Protein levels in an engineered indigoidine-producing Pseudomonas putida KT2440 strain and its fleQ and gacA deletion mutants [1-142 of 284]

Strain 2162 is a Pseudomonas putida KT2440 derivative engineered to couple growth on para-coumarate, a lignin-derived aromatic, to production of the blue pigment indigoidine. Two regulators were deleted in this background. FleQ is the master transcriptional regulator of flagellar genes and responds to the second messenger c-di-GMP. GacA is the response regulator of the GacS/GacA two-component system, which acts through the Rsm small RNAs to control secondary metabolism, surface attachment and secretion systems.

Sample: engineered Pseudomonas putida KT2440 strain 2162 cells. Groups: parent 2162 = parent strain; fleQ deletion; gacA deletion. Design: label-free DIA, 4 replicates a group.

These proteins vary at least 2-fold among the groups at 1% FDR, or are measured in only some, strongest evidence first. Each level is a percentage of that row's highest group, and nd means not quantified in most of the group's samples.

  PP_3095 – Chaperone-associated ATPase, putative [Q88IA4] [parent 2162 = 28, fleQ deletion = 100, gacA deletion = <1]
  PP_3099 – Uricase/urate oxidase [Q88IA0] [parent 2162 = 32, fleQ deletion = 100, gacA deletion = <1]
  PP_4888 – Methyl-accepting chemotaxis transducer, putative [Q88DD9] [parent 2162 = <1, fleQ deletion = nd, gacA deletion = 100]
  tolC – Agglutination protein [Q88EE6] [parent 2162 = 24, fleQ deletion = 100, gacA deletion = 5]
  PP_3093 – Type VI secretion system baseplate subunit TssK [Q88IA6] [parent 2162 = 22, fleQ deletion = 100, gacA deletion = 2]
  PP_0168 – Surface adhesion protein, putative [Q88RG2] [parent 2162 = 100, fleQ deletion = 4, gacA deletion = 2]
  aapJ – General amino acid ABC transporter, periplasmic binding protein [Q88NB5] [parent 2162 = 6, fleQ deletion = 15, gacA deletion = 100]
  PP_3089 – Type VI secretion system effector, Hcp1 family [Q88IB0] [parent 2162 = 60, fleQ deletion = 100, gacA deletion = 7]
  PP_3100 – Type VI secretion protein [Q88I99] [parent 2162 = 18, fleQ deletion = 100, gacA deletion = 2]
  PP_4863 – Branched-chain amino acid ABC transporter, ATP-binding protein [Q88DG2] [parent 2162 = 1, fleQ deletion = 7, gacA deletion = 100]
  PP_4867 – Branched-chain amino acid ABC transporter, periplasmic amino acid-binding protein [Q88DF8] [parent 2162 = 8, fleQ deletion = 16, gacA deletion = 100]
  PP_3536 – Uncharacterized protein [Q88H29] [parent 2162 = 45, fleQ deletion = 100, gacA deletion = 11]
  PP_5395 – N(4)-bis(aminopropyl)spermidine synthase C-terminal domain-containing protein [Q88BY9] [parent 2162 = 100, fleQ deletion = 81, gacA deletion = 9]
  PP_0258 – LysM domain protein [Q88R76] [parent 2162 = 62, fleQ deletion = 100, gacA deletion = 14]
  PP_5387 – Heavy metal RND efflux transporter, CzcA family [Q88BZ6] [parent 2162 = nd, fleQ deletion = 100, gacA deletion = <1]
  rmlA – Glucose-1-phosphate thymidylyltransferase [Q88LZ3] [parent 2162 = 100, fleQ deletion = 75, gacA deletion = 5]
  PP_0570 – Extracellular protein, putative [Q88QC4] [parent 2162 = 76, fleQ deletion = 100, gacA deletion = 12]
  PP_3107 – DUF1795 domain-containing protein [Q88I92] [parent 2162 = 70, fleQ deletion = 100, gacA deletion = 12]
  PP_2507 – Oxidoreductase, short-chain dehydrogenase/reductase family [Q88JY6] [parent 2162 = 62, fleQ deletion = 100, gacA deletion = 9]
  PP_3638 – Acyl-CoA dehydrogenase, putative [Q88GT0] [parent 2162 = 90, fleQ deletion = 100, gacA deletion = 4]
  PP_2233 – Hydrolase, isochorismatase family [Q88KQ7] [parent 2162 = 13, fleQ deletion = 22, gacA deletion = 100]
  phaA – Poly(3-hydroxyalkanoate) polymerase 1 [Q88D25] [parent 2162 = 87, fleQ deletion = 100, gacA deletion = 5]
  PP_1791 – Aldolase/synthase, putative [Q88LY5] [parent 2162 = 100, fleQ deletion = 64, gacA deletion = 12]
  PP_4753 – N-methylproline demethylase, putative [Q88DS0] [parent 2162 = 13, fleQ deletion = 6, gacA deletion = 100]
  PP_4034 – N-carbamoyl-beta-alanine amidohydrolase, putative [Q88FQ3] [parent 2162 = 20, fleQ deletion = 65, gacA deletion = 100]
  PP_1230 – DUF945 domain-containing protein [Q88NH9] [parent 2162 = 100, fleQ deletion = 83, gacA deletion = 12]
  uvrC – UvrABC system protein C [Q88FJ7] [parent 2162 = 10, fleQ deletion = 5, gacA deletion = 100]
  PP_4448 – Helicase HerA central domain-containing protein [Q88EL4] [parent 2162 = 100, fleQ deletion = 45, gacA deletion = 15]
  PP_3108 – Rhs-related protein [Q88I91] [parent 2162 = 71, fleQ deletion = 100, gacA deletion = 7]
  PP_4059 – Trehalose synthase, putative [Q88FN0] [parent 2162 = 43, fleQ deletion = 100, gacA deletion = 6]
  PP_1893 – Acyl-CoA dehydrogenase, putative [Q88LN6] [parent 2162 = 45, fleQ deletion = 100, gacA deletion = 17]
  PP_3091 – ImcF-like family protein [Q88IA8] [parent 2162 = 10, fleQ deletion = 100, gacA deletion = nd]
  cheB1 – Protein-glutamate methylesterase/protein-glutamine glutaminase of group 1 operon [Q88EW5] [parent 2162 = 100, fleQ deletion = 5, gacA deletion = 34]
  PP_4038 – Dihydroorotate dehydrogenase family protein [Q88FQ0] [parent 2162 = 20, fleQ deletion = 65, gacA deletion = 100]
  fleN – Site-determining protein [Q88EW0] [parent 2162 = 85, fleQ deletion = 9, gacA deletion = 100]
  bioF – 8-amino-7-oxononanoate synthase [Q88QX1] [parent 2162 = 100, fleQ deletion = 36, gacA deletion = 6]
  PP_2310 – Methyl-accepting chemotaxis transducer [Q88KI0] [parent 2162 = 74, fleQ deletion = 12, gacA deletion = 100]
  PP_4037 – Glutamate synthase, small subunit, putative [Q88FQ1] [parent 2162 = 21, fleQ deletion = 64, gacA deletion = 100]
  flgL – Flagellar hook-associated protein FlgL [Q88ES3] [parent 2162 = 100, fleQ deletion = nd, gacA deletion = 3]
  PP_4707 – OsmY-related protein [Q88DW1] [parent 2162 = 48, fleQ deletion = 100, gacA deletion = 10]
  PP_2488 – Succinic-semialdehyde dehydrogenase, putative [Q88K05] [parent 2162 = 43, fleQ deletion = 8, gacA deletion = 100]
  PP_4836 – Copper chaperone PCu(A)C [Q88DI9] [parent 2162 = 6, fleQ deletion = 23, gacA deletion = 100]
  metY – O-acetylhomoserine sulfhydrylase [Q88JW9] [parent 2162 = 100, fleQ deletion = 96, gacA deletion = 17]
  PP_3761 – Sensor histidine kinase/response regulator [Q88GG3] [parent 2162 = 87, fleQ deletion = 100, gacA deletion = 14]
  PP_2292 – Uncharacterized protein [Q88KJ8] [parent 2162 = 91, fleQ deletion = 100, gacA deletion = 10]
  PP_3090 – OmpA domain protein [Q88IA9] [parent 2162 = 15, fleQ deletion = 100, gacA deletion = nd]
  pobA – 4-hydroxybenzoate hydroxylase [Q88H28] [parent 2162 = 24, fleQ deletion = 57, gacA deletion = 100]
  glgX – Glycogen operon protein GlgX homolog [Q88FN4] [parent 2162 = 69, fleQ deletion = 100, gacA deletion = 2]
  PP_4923 – Outer membrane efflux protein [Q88DA4] [parent 2162 = 100, fleQ deletion = 71, gacA deletion = 8]
  lsfA – Antioxidant protein LsfA [Q88R98] [parent 2162 = 45, fleQ deletion = 11, gacA deletion = 100]
  PP_3522 – RidA family protein [Q88H43] [parent 2162 = 60, fleQ deletion = 100, gacA deletion = 6]
  PP_0536 – Hemerythrin-like domain-containing protein [Q88QF8] [parent 2162 = 100, fleQ deletion = 71, gacA deletion = 10]
  PP_0586 – Heavy metal translocating P-type ATPase [Q88QA8] [parent 2162 = 48, fleQ deletion = 100, gacA deletion = 16]
  PP_2052 – Hydrolase, haloacid dehalogenase-like family [Q88L83] [parent 2162 = 100, fleQ deletion = 5, gacA deletion = nd]
  PP_0712 – ADP/GDP-polyphosphate phosphotransferase [Q88PY6] [parent 2162 = 25, fleQ deletion = 100, gacA deletion = 5]
  hupA – DNA-binding protein HU-alpha [Q88C70] [parent 2162 = 17, fleQ deletion = 49, gacA deletion = 100]
  PP_3232 – Acetyltransferase, GNAT family [Q88HX1] [parent 2162 = 19, fleQ deletion = 55, gacA deletion = 100]
  malQ – 4-alpha-glucanotransferase [Q88FN7] [parent 2162 = 39, fleQ deletion = 100, gacA deletion = 4]
  PP_0166 – HlyD family secretion protein [Q88RG4] [parent 2162 = 100, fleQ deletion = 7, gacA deletion = 14]
  PP_0088 – Luciferase-like monooxygenase [Q88RP1] [parent 2162 = 100, fleQ deletion = 20, gacA deletion = 8]
  PP_3106 – Uncharacterized protein [Q88I93] [parent 2162 = 80, fleQ deletion = 100, gacA deletion = 12]
  PP_4704 – DUF748 domain-containing protein [Q88DW4] [parent 2162 = 68, fleQ deletion = 100, gacA deletion = 6]
  PP_5207 – ABC transporter, ATP-binding protein/permease protein, putative [Q88CH4] [parent 2162 = 100, fleQ deletion = 94, gacA deletion = 13]
  PP_3097 – Type VI secretion system baseplate subunit TssF [Q88IA2] [parent 2162 = 4, fleQ deletion = 100, gacA deletion = nd]
  PP_0103 – Cytochrome c oxidase subunit 2 [Q88RM6] [parent 2162 = 14, fleQ deletion = 100, gacA deletion = 22]
  PP_5206 – Membrane fusion protein [Q88CH5] [parent 2162 = 91, fleQ deletion = 100, gacA deletion = 25]
  mcpS – Methyl-accepting chemotaxis protein McpS [Q88E10] [parent 2162 = 99, fleQ deletion = 19, gacA deletion = 100]
  selA – L-seryl-tRNA(Sec) selenium transferase [Q88QJ8] [parent 2162 = 100, fleQ deletion = 98, gacA deletion = 20]
  acsA1 – Acetyl-coenzyme A synthetase 1 [Q88EH6] [parent 2162 = 73, fleQ deletion = 28, gacA deletion = 100]
  PP_3290 – Universal stress protein family [Q88HR3] [parent 2162 = 5, fleQ deletion = 56, gacA deletion = 100]
  braC – Branched-chain amino acid ABC transporter, periplasmic amino acid-binding protein [Q88NR4] [parent 2162 = 22, fleQ deletion = 40, gacA deletion = 100]
  PP_5234 – Nitrogen regulatory protein P-II [Q88CE7] [parent 2162 = 100, fleQ deletion = 19, gacA deletion = 13]
  PP_2351 – Acetyl-CoA synthetase, putative [Q88KD9] [parent 2162 = 12, fleQ deletion = 32, gacA deletion = 100]
  PP_3234 – Heat shock protein, HSP20 family [Q88HW9] [parent 2162 = 7, fleQ deletion = 41, gacA deletion = 100]
  PP_0412 – Polyamine ABC transporter, periplasmic polyamine-binding protein [Q88QS6] [parent 2162 = 21, fleQ deletion = 41, gacA deletion = 100]
  azoR2 – FMN-dependent NADH:quinone oxidoreductase 2 [Q88EC8] [parent 2162 = 29, fleQ deletion = 29, gacA deletion = 100]
  PP_3602 – Ketoglutarate semialdehyde dehydrogenase [Q88GW5] [parent 2162 = 20, fleQ deletion = 71, gacA deletion = 100]
  crp – Catabolite gene activator Crp [Q88QR4] [parent 2162 = 13, fleQ deletion = 100, gacA deletion = nd]
  PP_2648 – Universal stress protein family [Q88JK1] [parent 2162 = 78, fleQ deletion = 100, gacA deletion = 31]
  algZ – Alginate biosynthesis transcriptional activator [Q88EJ2] [parent 2162 = 20, fleQ deletion = 100, gacA deletion = 30]
  PP_0868 – Glycine betaine/carnitine/choline ABC transporter, ATP-binding protein, putative [Q88PI2] [parent 2162 = 100, fleQ deletion = 41, gacA deletion = 16]
  PP_1502 – OmpA family protein [Q88MR7] [parent 2162 = 76, fleQ deletion = 100, gacA deletion = 22]
  PP_4588 – Nitroreductase family protein [Q88E78] [parent 2162 = 26, fleQ deletion = 16, gacA deletion = 100]
  ycgR – Flagellar brake protein YcgR [Q88EQ6] [parent 2162 = 100, fleQ deletion = 12, gacA deletion = 93]
  PP_3289 – Acetyltransferase, GNAT family [Q88HR4] [parent 2162 = 12, fleQ deletion = 41, gacA deletion = 100]
  fliD – Flagellar hook-associated protein 2 [Q88ES7] [parent 2162 = 100, fleQ deletion = nd, gacA deletion = 8]
  PP_4748 – Amino acid ABC transporter, periplasmic amino acid-binding protein [Q88DS5] [parent 2162 = 16, fleQ deletion = 49, gacA deletion = 100]
  vanA – Vanillate demethylase A [Q88GI6] [parent 2162 = 8, fleQ deletion = 24, gacA deletion = 100]
  PP_3092 – Type IV / VI secretion system DotU domain-containing protein [Q88IA7] [parent 2162 = 21, fleQ deletion = 100, gacA deletion = nd]
  PP_4839 – Membrane protein, putative [Q88DI6] [parent 2162 = 21, fleQ deletion = 20, gacA deletion = 100]
  oprG – Outer membrane protein OprG [Q88QI8] [parent 2162 = 100, fleQ deletion = 69, gacA deletion = 10]
  ttgC – Probable efflux pump outer membrane protein TtgC [Q88N32] [parent 2162 = 100, fleQ deletion = 56, gacA deletion = 14]
  PP_3134 – Conserved domain protein [Q88I67] [parent 2162 = 53, fleQ deletion = 100, gacA deletion = 12]
  PP_2129 – MOSC domain-containing protein [Q88L08] [parent 2162 = 100, fleQ deletion = 57, gacA deletion = 11]
  mqo2 – Probable malate:quinone oxidoreductase 2 [Q88NF9] [parent 2162 = 100, fleQ deletion = 36, gacA deletion = 9]
  fadDx – Acyl-CoA ligase [Q88KS6] [parent 2162 = 21, fleQ deletion = 45, gacA deletion = 100]
  PP_0411 – Polyamine-transporting ATPase [Q88QS7] [parent 2162 = 22, fleQ deletion = 44, gacA deletion = 100]
  PP_5324 – Response regulator [Q88C59] [parent 2162 = 100, fleQ deletion = nd, gacA deletion = 5]
  ssuD – Alkanesulfonate monooxygenase [Q88R95] [parent 2162 = 100, fleQ deletion = 11, gacA deletion = nd]
  ggt-1 – Gamma-glutamyltransferase [Q88H30] [parent 2162 = 28, fleQ deletion = 100, gacA deletion = 22]
  PP_3954 – Periplasmic binding protein, putative [Q88FX3] [parent 2162 = 29, fleQ deletion = 100, gacA deletion = 59]
  ndh – NADH dehydrogenase [Q88Q70] [parent 2162 = 28, fleQ deletion = 21, gacA deletion = 100]
  PP_3988 – ATP-binding protein [Q88FU4] [parent 2162 = 80, fleQ deletion = 100, gacA deletion = 19]
  PP_1207 – HIT domain-containing protein [Q88NK0] [parent 2162 = 100, fleQ deletion = 75, gacA deletion = 8]
  PP_0167 – Toxin secretion ATP-binding protein [Q88RG3] [parent 2162 = 100, fleQ deletion = 12, gacA deletion = 29]
  PP_3742 – Glutathione S-transferase family protein [Q88GI1] [parent 2162 = 87, fleQ deletion = 100, gacA deletion = 15]
  PP_1908 – Peptidase, putative [Q88LM2] [parent 2162 = 100, fleQ deletion = 89, gacA deletion = 25]
  PP_3127 – Exopolysaccharide transport protein, putative [Q88I74] [parent 2162 = 43, fleQ deletion = 100, gacA deletion = 18]
  aceA – Isocitrate lyase [Q88FI0] [parent 2162 = 100, fleQ deletion = 61, gacA deletion = 41]
  pcaH – Protocatechuate 3,4-dioxygenase, beta subunit [Q88E12] [parent 2162 = 33, fleQ deletion = 58, gacA deletion = 100]
  oprD – Porin D [Q88NK1] [parent 2162 = 30, fleQ deletion = 41, gacA deletion = 100]
  PP_0181 – TIGR02647 family protein [Q88RE9] [parent 2162 = 34, fleQ deletion = 30, gacA deletion = 100]
  PP_0985 – Cold-shock domain family protein [Q88P68] [parent 2162 = 30, fleQ deletion = 60, gacA deletion = 100]
  PP_3636 – Sulfonate ABC transporter, periplasmic sulfonate-binding protein, putative [Q88GT2] [parent 2162 = 61, fleQ deletion = 100, gacA deletion = 19]
  PP_1742 – DUF485 domain-containing protein [Q88M33] [parent 2162 = 29, fleQ deletion = 26, gacA deletion = 100]
  pcaG – Protocatechuate 3,4-dioxygenase, alpha subunit [Q88E13] [parent 2162 = 36, fleQ deletion = 65, gacA deletion = 100]
  asnB – Asparagine synthetase [Q88M25] [parent 2162 = 100, fleQ deletion = 56, gacA deletion = 12]
  PP_2036 – Dihydrodipicolinate synthase, putative [Q88L99] [parent 2162 = 67, fleQ deletion = 100, gacA deletion = 30]
  PP_3094 – Type VI secretion system lipoprotein TssJ [Q88IA5] [parent 2162 = 20, fleQ deletion = 100, gacA deletion = nd]
  PP_0765 – Adhesin [Q88PT3] [parent 2162 = 68, fleQ deletion = 100, gacA deletion = 29]
  eco – Ecotin [Q88IC7] [parent 2162 = 95, fleQ deletion = 100, gacA deletion = 34]
  PP_5024 – Amino acid ABC transporter, periplasmic amino acid-binding protein [Q88D05] [parent 2162 = 27, fleQ deletion = 36, gacA deletion = 100]
  PP_3088 – ImpA N-terminal domain-containing protein [Q88IB1] [parent 2162 = 27, fleQ deletion = 100, gacA deletion = nd]
  cyoA – Cytochrome o ubiquinol oxidase, subunit II [Q88PN7] [parent 2162 = 51, fleQ deletion = 41, gacA deletion = 100]
  PP_3126 – Polysaccharide export protein, putative [Q88I75] [parent 2162 = 25, fleQ deletion = 100, gacA deletion = nd]
  glgB – 1,4-alpha-glucan branching enzyme GlgB [Q88FN1] [parent 2162 = 59, fleQ deletion = 100, gacA deletion = 33]
  PP_0711 – Hydrolase, isochorismatase family [Q88PY7] [parent 2162 = 39, fleQ deletion = 100, gacA deletion = 49]
  rpoS – RNA polymerase sigma factor RpoS [Q88ME8] [parent 2162 = 52, fleQ deletion = 34, gacA deletion = 100]
  xanA – Phosphomannomutase [Q88LZ9] [parent 2162 = 100, fleQ deletion = 43, gacA deletion = 21]
  PP_3504 – DUF1652 domain-containing protein [Q88H61] [parent 2162 = 26, fleQ deletion = 32, gacA deletion = 100]
  PP_1071 – Amino acid ABC transporter, periplasmic amino acid-binding protein [Q88NY2] [parent 2162 = 38, fleQ deletion = 60, gacA deletion = 100]
  PP_4657 – Metallopeptidase, zinc binding [Q88E11] [parent 2162 = 39, fleQ deletion = 100, gacA deletion = 18]
  PP_2006 – Protein OrfX2/OrfX3/P47 domain-containing protein [Q88LC9] [parent 2162 = 30, fleQ deletion = 100, gacA deletion = nd]
  sthA – Soluble pyridine nucleotide transhydrogenase [Q88KY8] [parent 2162 = 53, fleQ deletion = 39, gacA deletion = 100]
  PP_4035 – Transporter, NCS1 nucleoside transporter family [Q88FQ2] [parent 2162 = 20, fleQ deletion = 84, gacA deletion = 100]
  PP_0693 – Chromosome partitioning protein ParA [Q88Q05] [parent 2162 = 100, fleQ deletion = 42, gacA deletion = 25]
  fadB2x – 3-hydroxyacyl-CoA dehydrogenase FadB2x [Q88KS5] [parent 2162 = 28, fleQ deletion = 55, gacA deletion = 100]
  PP_0870 – Glycine betaine/carnitine/choline ABC transporter, periplasmic binding protein, putative [Q88PI0] [parent 2162 = 100, fleQ deletion = 34, gacA deletion = 26]
  oprQ – Outer membrane protein OprE3 [Q88R66] [parent 2162 = 100, fleQ deletion = 71, gacA deletion = 33]
  gltB – Glutamate synthase, large subunit [Q88CV4] [parent 2162 = 100, fleQ deletion = 75, gacA deletion = 43]
  PP_0596 – Beta-alanine--pyruvate transaminase [Q88Q98] [parent 2162 = 100, fleQ deletion = 91, gacA deletion = 22]
  PP_3534 – Transcriptional regulator, LysR family [Q88H31] [parent 2162 = 39, fleQ deletion = 100, gacA deletion = 14]

Several components of the type VI secretion cluster (PP_3089–PP_3108) peak in the fleQ deletion and fall to a few percent in the gacA deletion, consistent with positive control of this system by the Gac pathway. The large surface adhesin encoded by PP_0168 is high only in the parent strain, which fits its known dependence on both FleQ and GacA. The chemotaxis receptor McpP and the transducer PP_4888 are not detected in the fleQ deletion and are highest without gacA; each mutant is a separately built strain, so some differences may reflect strain history rather than the deletion alone.